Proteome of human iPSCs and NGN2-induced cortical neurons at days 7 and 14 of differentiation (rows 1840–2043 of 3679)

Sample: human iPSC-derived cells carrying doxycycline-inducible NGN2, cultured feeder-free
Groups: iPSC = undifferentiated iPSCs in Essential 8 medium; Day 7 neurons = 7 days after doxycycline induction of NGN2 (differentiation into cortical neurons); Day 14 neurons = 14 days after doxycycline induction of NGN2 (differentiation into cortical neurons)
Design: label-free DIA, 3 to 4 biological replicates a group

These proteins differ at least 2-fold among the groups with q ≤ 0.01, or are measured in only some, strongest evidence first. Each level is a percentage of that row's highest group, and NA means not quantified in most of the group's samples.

RP2 (Protein XRP2) [O75695]: iPSC = 40, Day 7 neurons = 100, Day 14 neurons = 86; PHETA1 (Sesquipedalian-1) [Q8N4B1]: iPSC = 18, Day 7 neurons = 85, Day 14 neurons = 100; NLGN4Y (Neuroligin-4, Y-linked) [Q8NFZ3]: iPSC = 100, Day 7 neurons = 38, Day 14 neurons = 57; TOPBP1 (DNA topoisomerase 2-binding protein 1) [Q92547]: iPSC = 100, Day 7 neurons = 33, Day 14 neurons = 35; ASF1B (Histone chaperone ASF1B) [Q9NVP2]: iPSC = 100, Day 7 neurons = 44, Day 14 neurons = 35; GALNS (N-acetylgalactosamine-6-sulfatase) [P34059]: iPSC = 36, Day 7 neurons = 100, Day 14 neurons = 98; UBR3 (E3 ubiquitin-protein ligase UBR3) [Q6ZT12]: iPSC = 38, Day 7 neurons = 100, Day 14 neurons = 83; DLST (Dihydrolipoyllysine-residue succinyltransferase component of 2-oxoglutarate dehydrogenase complex, mitochondrial) [P36957]: iPSC = 42, Day 7 neurons = 88, Day 14 neurons = 100; CCM2 (Cerebral cavernous malformations 2 protein) [Q9BSQ5]: iPSC = 28, Day 7 neurons = 100, Day 14 neurons = 71; DHDDS (Dehydrodolichyl diphosphate synthase complex subunit DHDDS) [Q86SQ9]: iPSC = 100, Day 7 neurons = NA, Day 14 neurons = 15; PQBP1 (Polyglutamine-binding protein 1) [O60828]: iPSC = 100, Day 7 neurons = 57, Day 14 neurons = 38; PRKAG1 (5'-AMP-activated protein kinase subunit gamma-1) [P54619]: iPSC = 40, Day 7 neurons = 84, Day 14 neurons = 100; LRP10 (Low-density lipoprotein receptor-related protein 10) [Q7Z4F1]: iPSC = 100, Day 7 neurons = NA, Day 14 neurons = 20; EHD3 (EH domain-containing protein 3) [Q9NZN3]: iPSC = 40, Day 7 neurons = 79, Day 14 neurons = 100; ISG20L2 (Interferon-stimulated 20 kDa exonuclease-like 2) [Q9H9L3]: iPSC = 100, Day 7 neurons = 32, Day 14 neurons = 29; SERPINB9 (Serpin B9) [P50453]: iPSC = 37, Day 7 neurons = 67, Day 14 neurons = 100; PCBD2 (Pterin-4-alpha-carbinolamine dehydratase 2) [Q9H0N5]: iPSC = 34, Day 7 neurons = 70, Day 14 neurons = 100; BRD4 (Bromodomain-containing protein 4) [O60885]: iPSC = 100, Day 7 neurons = 46, Day 14 neurons = 39; MPHOSPH6 (M-phase phosphoprotein 6) [Q99547]: iPSC = 100, Day 7 neurons = 44, Day 14 neurons = 37; PUS7 (Pseudouridylate synthase 7 homolog) [Q96PZ0]: iPSC = 100, Day 7 neurons = 46, Day 14 neurons = 41; TEX30 (Testis-expressed protein 30) [Q5JUR7]: iPSC = 100, Day 7 neurons = 24, Day 14 neurons = 38; CLINT1 (Clathrin interactor 1) [Q14677]: iPSC = 100, Day 7 neurons = 45, Day 14 neurons = 36.
MCL1 (Induced myeloid leukemia cell differentiation protein Mcl-1) [Q07820]: iPSC = 100, Day 7 neurons = 29, Day 14 neurons = 24; SDHAF4 (Succinate dehydrogenase assembly factor 4, mitochondrial) [Q5VUM1]: iPSC = 27, Day 7 neurons = 100, Day 14 neurons = 66; RETREG2 (Reticulophagy regulator 2) [Q8NC44]: iPSC = 39, Day 7 neurons = 92, Day 14 neurons = 100; HDGFL3 (Hepatoma-derived growth factor-related protein 3) [Q9Y3E1]: iPSC = 36, Day 7 neurons = 100, Day 14 neurons = 97; BPNT1 (3'(2'),5'-bisphosphate nucleotidase 1) [O95861]: iPSC = 35, Day 7 neurons = 100, Day 14 neurons = 74; ATL3 (Atlastin-3) [Q6DD88]: iPSC = 100, Day 7 neurons = 40, Day 14 neurons = 39; HYPK (Huntingtin-interacting protein K) [Q9NX55]: iPSC = 100, Day 7 neurons = 39, Day 14 neurons = 28; SFXN1 (Sideroflexin-1) [Q9H9B4]: iPSC = 40, Day 7 neurons = 74, Day 14 neurons = 100; KRT19 (Keratin, type I cytoskeletal 19) [P08727]: iPSC = 100, Day 7 neurons = 71, Day 14 neurons = 39; PAPOLA (Poly(A) polymerase alpha) [P51003]: iPSC = 100, Day 7 neurons = 48, Day 14 neurons = 41; EEF1D (Elongation factor 1-delta) [P29692]: iPSC = 100, Day 7 neurons = 39, Day 14 neurons = 40; PCCA (Propionyl-CoA carboxylase alpha chain, mitochondrial) [P05165]: iPSC = 39, Day 7 neurons = 95, Day 14 neurons = 100; TMED4 (Transmembrane emp24 domain-containing protein 4) [Q7Z7H5]: iPSC = 38, Day 7 neurons = 96, Day 14 neurons = 100; SORBS2 (Sorbin and SH3 domain-containing protein 2) [O94875]: iPSC = 100, Day 7 neurons = 48, Day 14 neurons = 36; BCKDHA (2-oxoisovalerate dehydrogenase subunit alpha, mitochondrial) [P12694]: iPSC = 40, Day 7 neurons = 89, Day 14 neurons = 100; SCYL3 (Protein-associating with the carboxyl-terminal domain of ezrin) [Q8IZE3]: iPSC = 30, Day 7 neurons = 92, Day 14 neurons = 100; EXOSC10 (Exosome complex component 10) [Q01780]: iPSC = 100, Day 7 neurons = 46, Day 14 neurons = 42; PPOX (Protoporphyrinogen oxidase) [P50336]: iPSC = 41, Day 7 neurons = 79, Day 14 neurons = 100; UCK2 (Uridine-cytidine kinase 2) [Q9BZX2]: iPSC = 100, Day 7 neurons = 33, Day 14 neurons = 41; ZC3H14 (Zinc finger CCCH domain-containing protein 14) [Q6PJT7]: iPSC = 100, Day 7 neurons = 50, Day 14 neurons = 39; CUL5 (Cullin-5) [Q93034]: iPSC = 37, Day 7 neurons = 100, Day 14 neurons = 83; ATP6V0A2 (V-type proton ATPase 116 kDa subunit a 2) [Q9Y487]: iPSC = 100, Day 7 neurons = 26, Day 14 neurons = 36.
MYO5C (Unconventional myosin-Vc) [Q9NQX4]: iPSC = 33, Day 7 neurons = 100, Day 14 neurons = 90; WDR75 (WD repeat-containing protein 75) [Q8IWA0]: iPSC = 100, Day 7 neurons = 37, Day 14 neurons = 41; ULBP3 (UL16-binding protein 3) [Q9BZM4]: iPSC = 29, Day 7 neurons = 40, Day 14 neurons = 100; DIDO1 (Death-inducer obliterator 1) [Q9BTC0]: iPSC = 100, Day 7 neurons = 46, Day 14 neurons = 35; POLR2E (DNA-directed RNA polymerases I, II, and III subunit RPABC1) [P19388]: iPSC = 100, Day 7 neurons = 41, Day 14 neurons = 36; RNF123 (E3 ubiquitin-protein ligase RNF123) [Q5XPI4]: iPSC = 39, Day 7 neurons = 100, Day 14 neurons = 94; VTI1A (Vesicle transport through interaction with t-SNAREs homolog 1A) [Q96AJ9]: iPSC = 36, Day 7 neurons = 100, Day 14 neurons = 80; MLH1 (DNA mismatch repair protein Mlh1) [P40692]: iPSC = 100, Day 7 neurons = 36, Day 14 neurons = 45; GRWD1 (Glutamate-rich WD repeat-containing protein 1) [Q9BQ67]: iPSC = 100, Day 7 neurons = 34, Day 14 neurons = 34; LMCD1 (LIM and cysteine-rich domains protein 1) [Q9NZU5]: iPSC = 100, Day 7 neurons = 26, Day 14 neurons = 22; RAB3D (Ras-related protein Rab-3D) [O95716]: iPSC = 18, Day 7 neurons = 61, Day 14 neurons = 100; TMEM165 (Putative divalent cation/proton antiporter TMEM165) [Q9HC07]: iPSC = 100, Day 7 neurons = 29, Day 14 neurons = 39; VPS18 (Vacuolar protein sorting-associated protein 18 homolog) [Q9P253]: iPSC = 41, Day 7 neurons = 90, Day 14 neurons = 100; KHDC4 (KH homology domain-containing protein 4) [Q7Z7F0]: iPSC = 100, Day 7 neurons = 43, Day 14 neurons = 30; SLFN5 (Schlafen family member 5) [Q08AF3]: iPSC = 24, Day 7 neurons = 69, Day 14 neurons = 100; SAFB2 (Scaffold attachment factor B2) [Q14151]: iPSC = 100, Day 7 neurons = 48, Day 14 neurons = 37; CYB5R4 (Cytochrome b5 reductase 4) [Q7L1T6]: iPSC = 37, Day 7 neurons = 100, Day 14 neurons = 88; TAF4 (Transcription initiation factor TFIID subunit 4) [O00268]: iPSC = 100, Day 7 neurons = 34, Day 14 neurons = 34; MAT2A (S-adenosylmethionine synthase isoform type-2) [P31153]: iPSC = 100, Day 7 neurons = 41, Day 14 neurons = 42; MSN (Moesin) [P26038]: iPSC = 100, Day 7 neurons = 90, Day 14 neurons = 41; ENY2 (Transcription and mRNA export factor ENY2) [Q9NPA8]: iPSC = 100, Day 7 neurons = 69, Day 14 neurons = 40; TOMM34 (Mitochondrial import receptor subunit TOM34) [Q15785]: iPSC = 100, Day 7 neurons = 41, Day 14 neurons = 41.
TRIOBP (TRIO and F-actin-binding protein) [Q9H2D6]: iPSC = 100, Day 7 neurons = 37, Day 14 neurons = 38; SCAMP1 (Secretory carrier-associated membrane protein 1) [O15126]: iPSC = 33, Day 7 neurons = 73, Day 14 neurons = 100; TSC2 (Tuberin) [P49815]: iPSC = 40, Day 7 neurons = 100, Day 14 neurons = 100; PTBP2 (Polypyrimidine tract-binding protein 2) [Q9UKA9]: iPSC = 100, Day 7 neurons = 35, Day 14 neurons = 62; PIMREG (Protein PIMREG) [Q9BSJ6]: iPSC = 100, Day 7 neurons = NA, Day 14 neurons = 14; PHLPP1 (PH domain leucine-rich repeat-containing protein phosphatase 1) [O60346]: iPSC = 100, Day 7 neurons = 32, Day 14 neurons = 45; RRP1 (Ribosomal RNA processing protein 1 homolog A) [P56182]: iPSC = 100, Day 7 neurons = 36, Day 14 neurons = 36; FTL (Ferritin light chain) [P02792]: iPSC = 32, Day 7 neurons = 100, Day 14 neurons = 89; UTP15 (U3 small nucleolar RNA-associated protein 15 homolog) [Q8TED0]: iPSC = 100, Day 7 neurons = 40, Day 14 neurons = 38; FUT8 (Alpha-(1,6)-fucosyltransferase) [Q9BYC5]: iPSC = 34, Day 7 neurons = 75, Day 14 neurons = 100; VPS16 (Vacuolar protein sorting-associated protein 16 homolog) [Q9H269]: iPSC = 40, Day 7 neurons = 89, Day 14 neurons = 100; SSRP1 (FACT complex subunit SSRP1) [Q08945]: iPSC = 100, Day 7 neurons = 40, Day 14 neurons = 41; RRP7A (Ribosomal RNA-processing protein 7 homolog A) [Q9Y3A4]: iPSC = 100, Day 7 neurons = 37, Day 14 neurons = 41; RAVER2 (Ribonucleoprotein PTB-binding 2) [Q9HCJ3]: iPSC = 100, Day 7 neurons = NA, Day 14 neurons = 25; CPSF2 (Cleavage and polyadenylation specificity factor subunit 2) [Q9P2I0]: iPSC = 100, Day 7 neurons = 49, Day 14 neurons = 42; CSTF1 (Cleavage stimulation factor subunit 1) [Q05048]: iPSC = 100, Day 7 neurons = 52, Day 14 neurons = 41; SLC25A36 (Solute carrier family 25 member 36) [Q96CQ1]: iPSC = 26, Day 7 neurons = 85, Day 14 neurons = 100; ATG4C (Cysteine protease ATG4C) [Q96DT6]: iPSC = 100, Day 7 neurons = 29, Day 14 neurons = 39; CPXM1 (Probable carboxypeptidase X1) [Q96SM3]: iPSC = 76, Day 7 neurons = 35, Day 14 neurons = 100; WNK2 (Serine/threonine-protein kinase WNK2) [Q9Y3S1]: iPSC = 41, Day 7 neurons = 97, Day 14 neurons = 100; TEAD1 (Transcriptional enhancer factor TEF-1) [P28347]: iPSC = 100, Day 7 neurons = NA, Day 14 neurons = 36; MTCH2 (Mitochondrial carrier homolog 2) [Q9Y6C9]: iPSC = 38, Day 7 neurons = 88, Day 14 neurons = 100.
HS3ST3B1/HS3ST3A1 (Heparan sulfate glucosamine 3-O-sulfotransferase 3B1) [Q9Y662]: iPSC = 100, Day 7 neurons = 29, Day 14 neurons = 69; ZNF622 (Cytoplasmic 60S subunit biogenesis factor ZNF622) [Q969S3]: iPSC = 100, Day 7 neurons = 37, Day 14 neurons = 36; MARK3 (MAP/microtubule affinity-regulating kinase 3) [P27448]: iPSC = 42, Day 7 neurons = 91, Day 14 neurons = 100; TAB3 (TGF-beta-activated kinase 1 and MAP3K7-binding protein 3) [Q8N5C8]: iPSC = 27, Day 7 neurons = 100, Day 14 neurons = 87; VIM (Vimentin) [P08670]: iPSC = 58, Day 7 neurons = 36, Day 14 neurons = 100; POLRMT (DNA-directed RNA polymerase, mitochondrial) [O00411]: iPSC = 100, Day 7 neurons = 34, Day 14 neurons = 36; CNP (2',3'-cyclic-nucleotide 3'-phosphodiesterase) [P09543]: iPSC = 42, Day 7 neurons = 65, Day 14 neurons = 100; KIN (DNA/RNA-binding protein KIN17) [O60870]: iPSC = 100, Day 7 neurons = 39, Day 14 neurons = 39; TYMS (Thymidylate synthase) [P04818]: iPSC = 100, Day 7 neurons = NA, Day 14 neurons = 19; SLC4A2 (Anion exchange protein 2) [P04920]: iPSC = 100, Day 7 neurons = 34, Day 14 neurons = 45; WDR19 (WD repeat-containing protein 19) [Q8NEZ3]: iPSC = 35, Day 7 neurons = 81, Day 14 neurons = 100; LANCL2 (LanC-like protein 2) [Q9NS86]: iPSC = 39, Day 7 neurons = 83, Day 14 neurons = 100; MIS18BP1 (Mis18-binding protein 1) [Q6P0N0]: iPSC = 100, Day 7 neurons = NA, Day 14 neurons = 25; PLEKHA1 (Pleckstrin homology domain-containing family A member 1) [Q9HB21]: iPSC = 40, Day 7 neurons = 95, Day 14 neurons = 100; URB2 (Unhealthy ribosome biogenesis protein 2 homolog) [Q14146]: iPSC = 100, Day 7 neurons = 38, Day 14 neurons = 47; PPP2R2D (Serine/threonine-protein phosphatase 2A 55 kDa regulatory subunit B delta isoform) [Q66LE6]: iPSC = 34, Day 7 neurons = 94, Day 14 neurons = 100; GRSF1 (G-rich sequence factor 1) [Q12849]: iPSC = 100, Day 7 neurons = 38, Day 14 neurons = 42; PPME1 (Protein phosphatase methylesterase 1) [Q9Y570]: iPSC = 34, Day 7 neurons = 100, Day 14 neurons = 79; CFL2 (Cofilin-2) [Q9Y281]: iPSC = 38, Day 7 neurons = 100, Day 14 neurons = 90; SNRK (SNF-related serine/threonine-protein kinase) [Q9NRH2]: iPSC = 24, Day 7 neurons = 68, Day 14 neurons = 100; PARP1 (Poly [ADP-ribose] polymerase 1) [P09874]: iPSC = 100, Day 7 neurons = 51, Day 14 neurons = 41; TUB (Tubby protein homolog) [P50607]: iPSC = 23, Day 7 neurons = 35, Day 14 neurons = 100.
EHD1 (EH domain-containing protein 1) [Q9H4M9]: iPSC = 40, Day 7 neurons = 91, Day 14 neurons = 100; MPND (MPN domain-containing protein) [Q8N594]: iPSC = 28, Day 7 neurons = 100, Day 14 neurons = 88; ACTA2 (Actin, aortic smooth muscle) [P62736]: iPSC = 36, Day 7 neurons = 91, Day 14 neurons = 100; NTHL1 (Endonuclease III-like protein 1) [P78549]: iPSC = 100, Day 7 neurons = 32, Day 14 neurons = 38; VEZT (Vezatin) [Q9HBM0]: iPSC = 40, Day 7 neurons = 80, Day 14 neurons = 100; WAPL (Wings apart-like protein homolog) [Q7Z5K2]: iPSC = 100, Day 7 neurons = 42, Day 14 neurons = 44; CSE1L (Exportin-2) [P55060]: iPSC = 100, Day 7 neurons = 48, Day 14 neurons = 43; CAPN15 (Calpain-15) [O75808]: iPSC = 100, Day 7 neurons = 26, Day 14 neurons = 27; SF3B2 (Splicing factor 3B subunit 2) [Q13435]: iPSC = 100, Day 7 neurons = 50, Day 14 neurons = 40; PTP4A3 (Protein tyrosine phosphatase type IVA 3) [O75365]: iPSC = 31, Day 7 neurons = 75, Day 14 neurons = 100; CLNS1A (Methylosome subunit pICln) [P54105]: iPSC = 100, Day 7 neurons = 30, Day 14 neurons = 38; ZRANB2 (Zinc finger Ran-binding domain-containing protein 2) [O95218]: iPSC = 100, Day 7 neurons = 57, Day 14 neurons = 37; OFD1 (Centriole and centriolar satellite protein OFD1) [O75665]: iPSC = 100, Day 7 neurons = NA, Day 14 neurons = 20; RAB14 (Ras-related protein Rab-14) [P61106]: iPSC = 40, Day 7 neurons = 85, Day 14 neurons = 100; SHROOM2 (Protein Shroom2) [Q13796]: iPSC = 100, Day 7 neurons = 40, Day 14 neurons = 37; GEMIN5 (Gem-associated protein 5) [Q8TEQ6]: iPSC = 100, Day 7 neurons = 47, Day 14 neurons = 43; EPHB1 (Ephrin type-B receptor 1) [P54762]: iPSC = 38, Day 7 neurons = 92, Day 14 neurons = 100; NEDD1 (Protein NEDD1) [Q8NHV4]: iPSC = 100, Day 7 neurons = 29, Day 14 neurons = 40; CMIP (C-Maf-inducing protein) [Q8IY22]: iPSC = 42, Day 7 neurons = 89, Day 14 neurons = 100; TCEAL5 (Transcription elongation factor A protein-like 5) [Q5H9L2]: iPSC = 26, Day 7 neurons = 74, Day 14 neurons = 100; SFN (14-3-3 protein sigma) [P31947]: iPSC = 100, Day 7 neurons = 21, Day 14 neurons = NA; HELZ2 (3'-5' exoribonuclease HELZ2) [Q9BYK8]: iPSC = 31, Day 7 neurons = 99, Day 14 neurons = 100.
DDHD1 (Phospholipase DDHD1) [Q8NEL9]: iPSC = 28, Day 7 neurons = 81, Day 14 neurons = 100; POLR2I (DNA-directed RNA polymerase II subunit RPB9) [P36954]: iPSC = 100, Day 7 neurons = 50, Day 14 neurons = 35; PTPN2 (Tyrosine-protein phosphatase non-receptor type 2) [P17706]: iPSC = 100, Day 7 neurons = 52, Day 14 neurons = 39; OXSR1 (Serine/threonine-protein kinase OSR1) [O95747]: iPSC = 39, Day 7 neurons = 100, Day 14 neurons = 100; UGDH (UDP-glucose 6-dehydrogenase) [O60701]: iPSC = 100, Day 7 neurons = 40, Day 14 neurons = 50; DDR1 (Epithelial discoidin domain-containing receptor 1) [Q08345]: iPSC = 100, Day 7 neurons = 40, Day 14 neurons = 92; SPATS2L (SPATS2-like protein) [Q9NUQ6]: iPSC = 100, Day 7 neurons = 52, Day 14 neurons = 36; ARPIN (Arpin) [Q7Z6K5]: iPSC = 28, Day 7 neurons = 82, Day 14 neurons = 100; TMEM201 (Transmembrane protein 201) [Q5SNT2]: iPSC = 36, Day 7 neurons = 91, Day 14 neurons = 100; POLR1B (DNA-directed RNA polymerase I subunit RPA2) [Q9H9Y6]: iPSC = 100, Day 7 neurons = 39, Day 14 neurons = 43; DNAAF2 (Protein kintoun) [Q9NVR5]: iPSC = 100, Day 7 neurons = 24, Day 14 neurons = 25; SLC7A5 (Large neutral amino acids transporter small subunit 1) [Q01650]: iPSC = 39, Day 7 neurons = 69, Day 14 neurons = 100; TPM2 (Tropomyosin beta chain) [P07951]: iPSC = 100, Day 7 neurons = 58, Day 14 neurons = 38; CBX3 (Chromobox protein homolog 3) [Q13185]: iPSC = 100, Day 7 neurons = 44, Day 14 neurons = 37; GGCX (Vitamin K-dependent gamma-carboxylase) [P38435]: iPSC = 100, Day 7 neurons = NA, Day 14 neurons = 31; DTNA (Dystrobrevin alpha) [Q9Y4J8]: iPSC = 33, Day 7 neurons = 100, Day 14 neurons = 86; PRODH (Proline dehydrogenase 1, mitochondrial) [O43272]: iPSC = 100, Day 7 neurons = 35, Day 14 neurons = 37; EIF3L (Eukaryotic translation initiation factor 3 subunit L) [Q9Y262]: iPSC = 100, Day 7 neurons = 59, Day 14 neurons = 42; SMYD3 (Histone-lysine N-methyltransferase SMYD3) [Q9H7B4]: iPSC = 35, Day 7 neurons = 91, Day 14 neurons = 100; DMTN (Dematin) [Q08495]: iPSC = NA, Day 7 neurons = 30, Day 14 neurons = 100; ACOT1 (Acyl-coenzyme A thioesterase 1) [Q86TX2]: iPSC = 43, Day 7 neurons = 92, Day 14 neurons = 100; POMT2 (Protein O-mannosyl-transferase 2) [Q9UKY4]: iPSC = 24, Day 7 neurons = 49, Day 14 neurons = 100.
RALGAPB (Ral GTPase-activating protein subunit beta) [Q86X10]: iPSC = 43, Day 7 neurons = 99, Day 14 neurons = 100; DAPK1 (Death-associated protein kinase 1) [P53355]: iPSC = 44, Day 7 neurons = 100, Day 14 neurons = 94; SLTM (SAFB-like transcription modulator) [Q9NWH9]: iPSC = 100, Day 7 neurons = 43, Day 14 neurons = 38; NOL6 (Nucleolar protein 6) [Q9H6R4]: iPSC = 100, Day 7 neurons = 42, Day 14 neurons = 42; SLC39A1 (Zinc transporter ZIP1) [Q9NY26]: iPSC = 100, Day 7 neurons = 31, Day 14 neurons = 39; DNAJC7 (DnaJ homolog subfamily C member 7) [Q99615]: iPSC = 100, Day 7 neurons = 44, Day 14 neurons = 46; SLC2A1 (Solute carrier family 2, facilitated glucose transporter member 1) [P11166]: iPSC = 100, Day 7 neurons = 40, Day 14 neurons = 63; TSPAN4 (Tetraspanin-4) [O14817]: iPSC = 100, Day 7 neurons = 32, Day 14 neurons = 52; USF1 (Upstream stimulatory factor 1) [P22415]: iPSC = 100, Day 7 neurons = 36, Day 14 neurons = 36; PKN2 (Serine/threonine-protein kinase N2) [Q16513]: iPSC = 100, Day 7 neurons = 41, Day 14 neurons = 57; EDF1 (Endothelial differentiation-related factor 1) [O60869]: iPSC = 100, Day 7 neurons = 48, Day 14 neurons = 38; DCUN1D3 (DCN1-like protein 3) [Q8IWE4]: iPSC = 37, Day 7 neurons = 79, Day 14 neurons = 100; ERLEC1 (Endoplasmic reticulum lectin 1) [Q96DZ1]: iPSC = 38, Day 7 neurons = 87, Day 14 neurons = 100; CLN5 (Bis(monoacylglycero)phosphate synthase CLN5) [O75503]: iPSC = 41, Day 7 neurons = 98, Day 14 neurons = 100; POMP (Proteasome maturation protein) [Q9Y244]: iPSC = 100, Day 7 neurons = NA, Day 14 neurons = 29; VWA5A (von Willebrand factor A domain-containing protein 5A) [O00534]: iPSC = 36, Day 7 neurons = 66, Day 14 neurons = 100; GULP1 (PTB domain-containing engulfment adapter protein 1) [Q9UBP9]: iPSC = 100, Day 7 neurons = NA, Day 14 neurons = 17; RNF114 (E3 ubiquitin-protein ligase RNF114) [Q9Y508]: iPSC = 100, Day 7 neurons = 28, Day 14 neurons = 31; SGSH (N-sulphoglucosamine sulphohydrolase) [P51688]: iPSC = 39, Day 7 neurons = 72, Day 14 neurons = 100; UVRAG (UV radiation resistance-associated gene protein) [Q9P2Y5]: iPSC = 28, Day 7 neurons = 87, Day 14 neurons = 100; SF3A1 (Splicing factor 3A subunit 1) [Q15459]: iPSC = 100, Day 7 neurons = 49, Day 14 neurons = 39; DYSF (Dysferlin) [O75923]: iPSC = 100, Day 7 neurons = 42, Day 14 neurons = 78.
CPNE2 (Copine-2) [Q96FN4]: iPSC = 100, Day 7 neurons = 35, Day 14 neurons = 93; AACS (Acetoacetyl-CoA synthetase) [Q86V21]: iPSC = 100, Day 7 neurons = 40, Day 14 neurons = 37; DCTD (Deoxycytidylate deaminase) [P32321]: iPSC = 100, Day 7 neurons = 40, Day 14 neurons = 42; MED15 (Mediator of RNA polymerase II transcription subunit 15) [Q96RN5]: iPSC = 100, Day 7 neurons = 43, Day 14 neurons = 37; CPOX (Oxygen-dependent coproporphyrinogen-III oxidase, mitochondrial) [P36551]: iPSC = 100, Day 7 neurons = 47, Day 14 neurons = 42; HRC (Sarcoplasmic reticulum histidine-rich calcium-binding protein) [P23327]: iPSC = NA, Day 7 neurons = 100, Day 14 neurons = 27; EIF3H (Eukaryotic translation initiation factor 3 subunit H) [O15372]: iPSC = 100, Day 7 neurons = 58, Day 14 neurons = 43; HSPBP1 (Hsp70-binding protein 1) [Q9NZL4]: iPSC = 100, Day 7 neurons = 49, Day 14 neurons = 41; PGAP6 (Post-GPI attachment to proteins factor 6) [Q9HCN3]: iPSC = 100, Day 7 neurons = 31, Day 14 neurons = 41; BAK1 (Bcl-2 homologous antagonist/killer) [Q16611]: iPSC = 100, Day 7 neurons = 30, Day 14 neurons = 37; ADGRL2 (Adhesion G protein-coupled receptor L2) [O95490]: iPSC = 38, Day 7 neurons = 88, Day 14 neurons = 100; C2CD4C (C2 calcium-dependent domain-containing protein 4C) [Q8TF44]: iPSC = 33, Day 7 neurons = 56, Day 14 neurons = 100; PPIC (Peptidyl-prolyl cis-trans isomerase C) [P45877]: iPSC = 100, Day 7 neurons = 31, Day 14 neurons = 34; B3GALT1 (Beta-1,3-galactosyltransferase 1) [Q9Y5Z6]: iPSC = 100, Day 7 neurons = 28, Day 14 neurons = 99; RRP12 (RRP12-like protein) [Q5JTH9]: iPSC = 100, Day 7 neurons = 43, Day 14 neurons = 41; DOP1B (Protein DOP1B) [Q9Y3R5]: iPSC = 31, Day 7 neurons = 100, Day 14 neurons = 84; IPO4 (Importin-4) [Q8TEX9]: iPSC = 100, Day 7 neurons = 43, Day 14 neurons = 46; WASH3P/WASH2P (Putative WAS protein family homolog 3) [C4AMC7]: iPSC = 40, Day 7 neurons = 100, Day 14 neurons = 91; AUH (Methylglutaconyl-CoA hydratase, mitochondrial) [Q13825]: iPSC = 41, Day 7 neurons = 86, Day 14 neurons = 100; RETSAT (All-trans-retinol 13,14-reductase) [Q6NUM9]: iPSC = 37, Day 7 neurons = 100, Day 14 neurons = 92; ESD (S-formylglutathione hydrolase) [P10768]: iPSC = 36, Day 7 neurons = 100, Day 14 neurons = 77; BORCS7 (BLOC-1-related complex subunit 7) [Q96B45]: iPSC = 40, Day 7 neurons = 100, Day 14 neurons = 83.
KHDRBS2 (KH domain-containing, RNA-binding, signal transduction-associated protein 2) [Q5VWX1]: iPSC = 24, Day 7 neurons = 55, Day 14 neurons = 100; RAB4A (Ras-related protein Rab-4A) [P20338]: iPSC = 38, Day 7 neurons = 84, Day 14 neurons = 100; PCYOX1 (Prenylcysteine oxidase 1) [Q9UHG3]: iPSC = 41, Day 7 neurons = 87, Day 14 neurons = 100; RABIF (Guanine nucleotide exchange factor MSS4) [P47224]: iPSC = 37, Day 7 neurons = 93, Day 14 neurons = 100; GFOD2 (Glucose-fructose oxidoreductase domain-containing protein 2) [Q3B7J2]: iPSC = 26, Day 7 neurons = 83, Day 14 neurons = 100; MAGED4 (Melanoma-associated antigen D4) [Q96JG8]: iPSC = 41, Day 7 neurons = 100, Day 14 neurons = 95.